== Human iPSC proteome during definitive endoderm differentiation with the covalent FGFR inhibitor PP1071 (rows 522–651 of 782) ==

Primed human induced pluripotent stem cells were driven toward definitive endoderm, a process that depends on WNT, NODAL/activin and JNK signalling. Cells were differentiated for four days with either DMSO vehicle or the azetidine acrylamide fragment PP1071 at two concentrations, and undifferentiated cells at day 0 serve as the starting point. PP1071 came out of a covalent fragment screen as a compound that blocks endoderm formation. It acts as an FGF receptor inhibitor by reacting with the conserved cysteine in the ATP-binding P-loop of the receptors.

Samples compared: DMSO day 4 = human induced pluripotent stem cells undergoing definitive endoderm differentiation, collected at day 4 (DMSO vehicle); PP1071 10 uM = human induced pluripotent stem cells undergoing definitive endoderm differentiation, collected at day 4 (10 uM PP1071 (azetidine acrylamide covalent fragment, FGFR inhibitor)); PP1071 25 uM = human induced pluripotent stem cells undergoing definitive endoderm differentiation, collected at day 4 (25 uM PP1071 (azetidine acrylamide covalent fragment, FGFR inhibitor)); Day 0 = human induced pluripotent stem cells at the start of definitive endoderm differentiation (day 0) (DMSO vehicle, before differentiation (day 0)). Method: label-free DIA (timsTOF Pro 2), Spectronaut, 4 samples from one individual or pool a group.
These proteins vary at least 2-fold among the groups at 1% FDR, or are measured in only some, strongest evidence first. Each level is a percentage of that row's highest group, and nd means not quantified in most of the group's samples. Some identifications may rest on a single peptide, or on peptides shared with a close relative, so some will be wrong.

CDK18 (Cyclin-dependent kinase 18): DMSO day 4 = 70, PP1071 10 uM = 35, PP1071 25 uM = nd, Day 0 = 100; CLDN10 (Claudin-10): DMSO day 4 = nd, PP1071 10 uM = 100, PP1071 25 uM = nd, Day 0 = 35; BID (BH3-interacting domain death agonist): DMSO day 4 = 61, PP1071 10 uM = 38, PP1071 25 uM = 83, Day 0 = 100; LRIG3 (Leucine-rich repeats and immunoglobulin-like domains protein 3): DMSO day 4 = 100, PP1071 10 uM = nd, PP1071 25 uM = nd, Day 0 = 39; DDAH2 (Putative hydrolase DDAH2): DMSO day 4 = 100, PP1071 10 uM = 78, PP1071 25 uM = 66, Day 0 = 49; RABIF (Guanine nucleotide exchange factor MSS4): DMSO day 4 = 76, PP1071 10 uM = 91, PP1071 25 uM = 100, Day 0 = 46; SPHK2 (Sphingosine kinase 2): DMSO day 4 = 57, PP1071 10 uM = 67, PP1071 25 uM = 100, Day 0 = 37; OLFML3 (Olfactomedin-like protein 3): DMSO day 4 = nd, PP1071 10 uM = 100, PP1071 25 uM = 91, Day 0 = 41; LGALSL (Galectin-related protein): DMSO day 4 = 100, PP1071 10 uM = 63, PP1071 25 uM = 41, Day 0 = 85; MVB12B (Multivesicular body subunit 12B): DMSO day 4 = 85, PP1071 10 uM = 100, PP1071 25 uM = 58, Day 0 = 39.
NFATC1 (Nuclear factor of activated T-cells, cytoplasmic 1): DMSO day 4 = 100, PP1071 10 uM = 51, PP1071 25 uM = 32, Day 0 = 48; MT2A (Metallothionein-2): DMSO day 4 = 47, PP1071 10 uM = 100, PP1071 25 uM = 73, Day 0 = 35; RAB39A (Ras-related protein Rab-39A): DMSO day 4 = 66, PP1071 10 uM = 51, PP1071 25 uM = 46, Day 0 = 100; OXR1 (Oxidation resistance protein 1): DMSO day 4 = 40, PP1071 10 uM = 54, PP1071 25 uM = 100, Day 0 = 43; PLXNA4 (Plexin-A4): DMSO day 4 = 41, PP1071 10 uM = 25, PP1071 25 uM = 100, Day 0 = 34; ELOF1 (Transcription elongation factor 1 homolog): DMSO day 4 = 62, PP1071 10 uM = 27, PP1071 25 uM = nd, Day 0 = 100; COX15 (Heme A synthase COX15): DMSO day 4 = 70, PP1071 10 uM = 65, PP1071 25 uM = 40, Day 0 = 100; RBM4B (RNA-binding protein 4B): DMSO day 4 = 100, PP1071 10 uM = 98, PP1071 25 uM = 35, Day 0 = 76; POLR3G (DNA-directed RNA polymerase III subunit RPC7): DMSO day 4 = 44, PP1071 10 uM = 64, PP1071 25 uM = 77, Day 0 = 100; APOBEC3G (DNA dC->dU-editing enzyme APOBEC-3G): DMSO day 4 = 100, PP1071 10 uM = 53, PP1071 25 uM = 42, Day 0 = 53.
RPA3 (Replication protein A 14 kDa subunit): DMSO day 4 = 78, PP1071 10 uM = 55, PP1071 25 uM = 45, Day 0 = 100; GJA1 (Gap junction alpha-1 protein): DMSO day 4 = 69, PP1071 10 uM = 100, PP1071 25 uM = 74, Day 0 = 50; FABP5 (Fatty acid-binding protein 5): DMSO day 4 = 51, PP1071 10 uM = 100, PP1071 25 uM = 85, Day 0 = 46; PON2 (Serum paraoxonase/arylesterase 2): DMSO day 4 = 80, PP1071 10 uM = 85, PP1071 25 uM = 100, Day 0 = 49; MAGI2 (Membrane-associated guanylate kinase, WW and PDZ domain-containing protein 2): DMSO day 4 = 35, PP1071 10 uM = 33, PP1071 25 uM = 100, Day 0 = 53; DSE (Dermatan-sulfate epimerase): DMSO day 4 = 38, PP1071 10 uM = 48, PP1071 25 uM = 100, Day 0 = 39; ATRAID (All-trans retinoic acid-induced differentiation factor): DMSO day 4 = 57, PP1071 10 uM = 59, PP1071 25 uM = 46, Day 0 = 100; PPP1R37 (Protein phosphatase 1 regulatory subunit 37): DMSO day 4 = 38, PP1071 10 uM = 42, PP1071 25 uM = 100, Day 0 = 44; CUEDC2 (CUE domain-containing protein 2): DMSO day 4 = 86, PP1071 10 uM = 48, PP1071 25 uM = nd, Day 0 = 100; ELMO1 (Engulfment and cell motility protein 1): DMSO day 4 = 100, PP1071 10 uM = 60, PP1071 25 uM = 58, Day 0 = 45.
PFDN4 (Prefoldin subunit 4): DMSO day 4 = 100, PP1071 10 uM = 61, PP1071 25 uM = 40, Day 0 = 94; S100A16 (Protein S100-A16): DMSO day 4 = 92, PP1071 10 uM = 42, PP1071 25 uM = 100, Day 0 = 67; PLPP3 (Phospholipid phosphatase 3): DMSO day 4 = 48, PP1071 10 uM = 59, PP1071 25 uM = 100, Day 0 = 63; HACD2 (Very-long-chain (3R)-3-hydroxyacyl-CoA dehydratase 2): DMSO day 4 = 100, PP1071 10 uM = 84, PP1071 25 uM = 49, Day 0 = 85; LRRC1 (Leucine-rich repeat-containing protein 1): DMSO day 4 = 44, PP1071 10 uM = 65, PP1071 25 uM = 100, Day 0 = 90; KIAA1586 (E3 SUMO-protein ligase KIAA1586): DMSO day 4 = 42, PP1071 10 uM = 100, PP1071 25 uM = 29, Day 0 = 46; FBN2 (Fibrillin-2): DMSO day 4 = 100, PP1071 10 uM = 40, PP1071 25 uM = 42, Day 0 = 45; VCAN (Versican core protein): DMSO day 4 = 43, PP1071 10 uM = 79, PP1071 25 uM = 100, Day 0 = 76; PLCG2 (1-phosphatidylinositol 4,5-bisphosphate phosphodiesterase gamma-2): DMSO day 4 = 100, PP1071 10 uM = 66, PP1071 25 uM = 47, Day 0 = 74; TUSC2 (Tumor suppressor candidate 2): DMSO day 4 = 65, PP1071 10 uM = 82, PP1071 25 uM = 100, Day 0 = 47.
SRXN1 (Sulfiredoxin-1): DMSO day 4 = 65, PP1071 10 uM = 58, PP1071 25 uM = 42, Day 0 = 100; KANK2 (KN motif and ankyrin repeat domain-containing protein 2): DMSO day 4 = 100, PP1071 10 uM = 92, PP1071 25 uM = 91, Day 0 = 49; ZIC2 (Zinc finger protein ZIC 2): DMSO day 4 = 44, PP1071 10 uM = 62, PP1071 25 uM = 54, Day 0 = 100; HERC5 (E3 ISG15--protein ligase HERC5): DMSO day 4 = 49, PP1071 10 uM = 46, PP1071 25 uM = nd, Day 0 = 100; CARD11 (Caspase recruitment domain-containing protein 11): DMSO day 4 = 40, PP1071 10 uM = nd, PP1071 25 uM = nd, Day 0 = 100; ZCCHC9 (Zinc finger CCHC domain-containing protein 9): DMSO day 4 = 37, PP1071 10 uM = 40, PP1071 25 uM = 100, Day 0 = 42; NDUFB11 (NADH dehydrogenase [ubiquinone] 1 beta subcomplex subunit 11, mitochondrial): DMSO day 4 = 88, PP1071 10 uM = 66, PP1071 25 uM = 37, Day 0 = 100; GXYLT1 (Glucoside xylosyltransferase 1): DMSO day 4 = 100, PP1071 10 uM = 80, PP1071 25 uM = 69, Day 0 = 49; FREM2 (FRAS1-related extracellular matrix protein 2): DMSO day 4 = 79, PP1071 10 uM = 74, PP1071 25 uM = 46, Day 0 = 100; LPGAT1 (Acyl-CoA:lysophosphatidylglycerol acyltransferase 1): DMSO day 4 = 100, PP1071 10 uM = 69, PP1071 25 uM = 92, Day 0 = 41.
ERVS71-1 (Endogenous retrovirus group S71 member 1 Env polyprotein): DMSO day 4 = 100, PP1071 10 uM = 37, PP1071 25 uM = nd, Day 0 = 63; FBXO2 (F-box only protein 2): DMSO day 4 = 39, PP1071 10 uM = 38, PP1071 25 uM = 43, Day 0 = 100; IFT122 (Intraflagellar transport protein 122 homolog): DMSO day 4 = 44, PP1071 10 uM = 56, PP1071 25 uM = 100, Day 0 = 41; KCTD21 (BTB/POZ domain-containing protein KCTD21): DMSO day 4 = 55, PP1071 10 uM = 100, PP1071 25 uM = 76, Day 0 = 43; SESN3 (Sestrin-3): DMSO day 4 = 55, PP1071 10 uM = 70, PP1071 25 uM = 100, Day 0 = 46; DNAH9 (Dynein axonemal heavy chain 9): DMSO day 4 = 94, PP1071 10 uM = 35, PP1071 25 uM = 100, Day 0 = 49; B4GALT1 (Beta-1,4-galactosyltransferase 1): DMSO day 4 = 67, PP1071 10 uM = 58, PP1071 25 uM = 100, Day 0 = 39; NKX2-8/NKX2-2 (Homeobox protein Nkx-2.8): DMSO day 4 = 58, PP1071 10 uM = 72, PP1071 25 uM = 28, Day 0 = 100; ELOC (Elongin-C): DMSO day 4 = 94, PP1071 10 uM = 67, PP1071 25 uM = 44, Day 0 = 100; MAP3K5 (Mitogen-activated protein kinase kinase kinase 5): DMSO day 4 = 91, PP1071 10 uM = 100, PP1071 25 uM = 93, Day 0 = 30.
SH2D5 (SH2 domain-containing protein 5): DMSO day 4 = 45, PP1071 10 uM = nd, PP1071 25 uM = 39, Day 0 = 100; NTN1 (Netrin-1): DMSO day 4 = 100, PP1071 10 uM = 55, PP1071 25 uM = 71, Day 0 = 43; PHC2 (Polyhomeotic-like protein 2): DMSO day 4 = 100, PP1071 10 uM = 53, PP1071 25 uM = 40, Day 0 = nd; SUN2 (SUN domain-containing protein 2): DMSO day 4 = 100, PP1071 10 uM = 83, PP1071 25 uM = 78, Day 0 = 48; ENC1 (Ectoderm-neural cortex protein 1): DMSO day 4 = 100, PP1071 10 uM = 65, PP1071 25 uM = nd, Day 0 = 32; B2M (Beta-2-microglobulin): DMSO day 4 = 40, PP1071 10 uM = 68, PP1071 25 uM = nd, Day 0 = 100; VPS54 (Vacuolar protein sorting-associated protein 54): DMSO day 4 = 54, PP1071 10 uM = 46, PP1071 25 uM = nd, Day 0 = 100; NUTF2 (Nuclear transport factor 2): DMSO day 4 = 91, PP1071 10 uM = 69, PP1071 25 uM = 44, Day 0 = 100; CYP27A1 (Sterol 26-hydroxylase, mitochondrial): DMSO day 4 = 100, PP1071 10 uM = 68, PP1071 25 uM = 59, Day 0 = 50; LSM5 (U6 snRNA-associated Sm-like protein LSm5): DMSO day 4 = 87, PP1071 10 uM = 59, PP1071 25 uM = 38, Day 0 = 100.
PCDH7 (Protocadherin-7): DMSO day 4 = 100, PP1071 10 uM = 67, PP1071 25 uM = 72, Day 0 = 45; NID1 (Nidogen-1): DMSO day 4 = 43, PP1071 10 uM = 47, PP1071 25 uM = 100, Day 0 = 54; FLRT3 (Leucine-rich repeat transmembrane protein FLRT3): DMSO day 4 = 100, PP1071 10 uM = 49, PP1071 25 uM = 57, Day 0 = nd; PIAS3 (E3 SUMO-protein ligase PIAS3): DMSO day 4 = 58, PP1071 10 uM = 48, PP1071 25 uM = nd, Day 0 = 100; GLRX (Glutaredoxin-1): DMSO day 4 = 85, PP1071 10 uM = nd, PP1071 25 uM = 100, Day 0 = 41; S100A10 (Protein S100-A10): DMSO day 4 = 100, PP1071 10 uM = 74, PP1071 25 uM = 86, Day 0 = 46; PLAAT3 (Phospholipase A and acyltransferase 3): DMSO day 4 = 42, PP1071 10 uM = 68, PP1071 25 uM = 56, Day 0 = 100; PTPN13 (Tyrosine-protein phosphatase non-receptor type 13): DMSO day 4 = 100, PP1071 10 uM = 51, PP1071 25 uM = 53, Day 0 = 48; CLN6 (Ceroid-lipofuscinosis neuronal protein 6): DMSO day 4 = 70, PP1071 10 uM = 100, PP1071 25 uM = 82, Day 0 = 46; AGMAT (Guanidino acid hydrolase, mitochondrial): DMSO day 4 = 47, PP1071 10 uM = 44, PP1071 25 uM = nd, Day 0 = 100.
KDM3A (Lysine-specific demethylase 3A): DMSO day 4 = 61, PP1071 10 uM = 59, PP1071 25 uM = 49, Day 0 = 100; TMEM50A (Transmembrane protein 50A): DMSO day 4 = 100, PP1071 10 uM = 54, PP1071 25 uM = 39, Day 0 = 81; PPP2R5B (Serine/threonine-protein phosphatase 2A 56 kDa regulatory subunit beta isoform): DMSO day 4 = 46, PP1071 10 uM = 81, PP1071 25 uM = 100, Day 0 = 38; COX6B1 (Cytochrome c oxidase subunit 6B1): DMSO day 4 = 77, PP1071 10 uM = 45, PP1071 25 uM = 30, Day 0 = 100; ACP3 (Prostatic acid phosphatase): DMSO day 4 = 100, PP1071 10 uM = 56, PP1071 25 uM = nd, Day 0 = 43; COMT (Catechol O-methyltransferase): DMSO day 4 = 46, PP1071 10 uM = 56, PP1071 25 uM = nd, Day 0 = 100; RUFY2 (RUN and FYVE domain-containing protein 2): DMSO day 4 = 82, PP1071 10 uM = 57, PP1071 25 uM = 100, Day 0 = 46; PTP4A1 (Protein tyrosine phosphatase type IVA 1): DMSO day 4 = 41, PP1071 10 uM = 69, PP1071 25 uM = 100, Day 0 = 39; SLC1A3 (Excitatory amino acid transporter 1): DMSO day 4 = 36, PP1071 10 uM = 46, PP1071 25 uM = nd, Day 0 = 100; NT5C3A (Cytosolic 5'-nucleotidase 3A): DMSO day 4 = 67, PP1071 10 uM = 63, PP1071 25 uM = 46, Day 0 = 100.
COL3A1 (Collagen alpha-1(III) chain): DMSO day 4 = 80, PP1071 10 uM = 87, PP1071 25 uM = 100, Day 0 = 49; POLE4 (DNA polymerase epsilon subunit 4): DMSO day 4 = 59, PP1071 10 uM = 49, PP1071 25 uM = nd, Day 0 = 100; IFI16 (Gamma-interferon-inducible protein 16): DMSO day 4 = 92, PP1071 10 uM = 100, PP1071 25 uM = 81, Day 0 = 47; MUTYH (Adenine DNA glycosylase): DMSO day 4 = 56, PP1071 10 uM = 44, PP1071 25 uM = nd, Day 0 = 100; GGT2P (Inactive glutathione hydrolase 2): DMSO day 4 = 42, PP1071 10 uM = 100, PP1071 25 uM = 92, Day 0 = 64; PCBD1 (Pterin-4-alpha-carbinolamine dehydratase): DMSO day 4 = 100, PP1071 10 uM = 72, PP1071 25 uM = 47, Day 0 = 57; JAK1 (Tyrosine-protein kinase JAK1): DMSO day 4 = 43, PP1071 10 uM = 56, PP1071 25 uM = 100, Day 0 = 56; CEACAM7 (Cell adhesion molecule CEACAM7): DMSO day 4 = 100, PP1071 10 uM = 75, PP1071 25 uM = 95, Day 0 = 42; RNF149 (E3 ubiquitin-protein ligase RNF149): DMSO day 4 = 32, PP1071 10 uM = 51, PP1071 25 uM = 100, Day 0 = 55; CRYM (Ketimine reductase mu-crystallin): DMSO day 4 = 43, PP1071 10 uM = 72, PP1071 25 uM = 87, Day 0 = 100.
ABHD17B (Alpha/beta hydrolase domain-containing protein 17B): DMSO day 4 = 47, PP1071 10 uM = 75, PP1071 25 uM = 100, Day 0 = 66; TOMM20 (Mitochondrial import receptor subunit TOM20 homolog): DMSO day 4 = 75, PP1071 10 uM = 85, PP1071 25 uM = 100, Day 0 = 41; CFAP47 (Cilia- and flagella-associated protein 47): DMSO day 4 = 54, PP1071 10 uM = 79, PP1071 25 uM = 100, Day 0 = 45; TMSB10 (Thymosin beta-10): DMSO day 4 = 100, PP1071 10 uM = 70, PP1071 25 uM = 61, Day 0 = 46; CDA (Cytidine deaminase): DMSO day 4 = 47, PP1071 10 uM = 100, PP1071 25 uM = 70, Day 0 = 40; SDHC (Succinate dehydrogenase cytochrome b560 subunit, mitochondrial): DMSO day 4 = 57, PP1071 10 uM = 35, PP1071 25 uM = nd, Day 0 = 100; B3GALT1 (Beta-1,3-galactosyltransferase 1): DMSO day 4 = 34, PP1071 10 uM = 46, PP1071 25 uM = 31, Day 0 = 100; NFAT5 (Nuclear factor of activated T-cells 5): DMSO day 4 = 54, PP1071 10 uM = 41, PP1071 25 uM = 100, Day 0 = 56; ITGA3 (Integrin alpha-3): DMSO day 4 = 56, PP1071 10 uM = 44, PP1071 25 uM = 100, Day 0 = 79; AP4B1 (AP-4 complex subunit beta-1): DMSO day 4 = 52, PP1071 10 uM = 62, PP1071 25 uM = 100, Day 0 = 44.
MMP25 (Matrix metalloproteinase-25): DMSO day 4 = 45, PP1071 10 uM = nd, PP1071 25 uM = nd, Day 0 = 100; CERS4 (Ceramide synthase 4): DMSO day 4 = 98, PP1071 10 uM = 72, PP1071 25 uM = 100, Day 0 = 48; DYNLL1 (Dynein light chain 1, cytoplasmic): DMSO day 4 = 100, PP1071 10 uM = 69, PP1071 25 uM = 46, Day 0 = 89; EPHX3 (Epoxide hydrolase 3): DMSO day 4 = 35, PP1071 10 uM = 53, PP1071 25 uM = nd, Day 0 = 100; PALM (Paralemmin-1): DMSO day 4 = 100, PP1071 10 uM = 78, PP1071 25 uM = 83, Day 0 = 49; G6PC3 (Glucose-6-phosphatase 3): DMSO day 4 = 67, PP1071 10 uM = 41, PP1071 25 uM = 44, Day 0 = 100; SRPX (Sushi repeat-containing protein SRPX): DMSO day 4 = 35, PP1071 10 uM = nd, PP1071 25 uM = nd, Day 0 = 100; IRS2 (Insulin receptor substrate 2): DMSO day 4 = 66, PP1071 10 uM = 45, PP1071 25 uM = 65, Day 0 = 100; C2CD4C (C2 calcium-dependent domain-containing protein 4C): DMSO day 4 = 54, PP1071 10 uM = 96, PP1071 25 uM = 100, Day 0 = 48; TTC9 (Tetratricopeptide repeat protein 9A): DMSO day 4 = 100, PP1071 10 uM = 37, PP1071 25 uM = 40, Day 0 = 84.
DSTYK (Dual serine/threonine and tyrosine protein kinase): DMSO day 4 = 95, PP1071 10 uM = 100, PP1071 25 uM = 75, Day 0 = 38; ICOSLG (ICOS ligand): DMSO day 4 = 48, PP1071 10 uM = 100, PP1071 25 uM = 92, Day 0 = 51; TMEM123 (Porimin): DMSO day 4 = 100, PP1071 10 uM = 41, PP1071 25 uM = 60, Day 0 = 40; KBTBD7 (Kelch repeat and BTB domain-containing protein 7): DMSO day 4 = 38, PP1071 10 uM = 45, PP1071 25 uM = 100, Day 0 = 62; SNCA (Alpha-synuclein): DMSO day 4 = 65, PP1071 10 uM = 62, PP1071 25 uM = 47, Day 0 = 100; DPPA2 (Developmental pluripotency-associated protein 2): DMSO day 4 = nd, PP1071 10 uM = 37, PP1071 25 uM = nd, Day 0 = 100; HSPA1L (Heat shock 70 kDa protein 1-like): DMSO day 4 = 57, PP1071 10 uM = 70, PP1071 25 uM = 100, Day 0 = 48; TWSG1 (Twisted gastrulation protein homolog 1): DMSO day 4 = 45, PP1071 10 uM = 54, PP1071 25 uM = 100, Day 0 = 72; UBE2E1 (Ubiquitin-conjugating enzyme E2 E1): DMSO day 4 = 62, PP1071 10 uM = 63, PP1071 25 uM = 42, Day 0 = 100; NOS1AP (Carboxyl-terminal PDZ ligand of neuronal nitric oxide synthase protein): DMSO day 4 = 65, PP1071 10 uM = 48, PP1071 25 uM = nd, Day 0 = 100.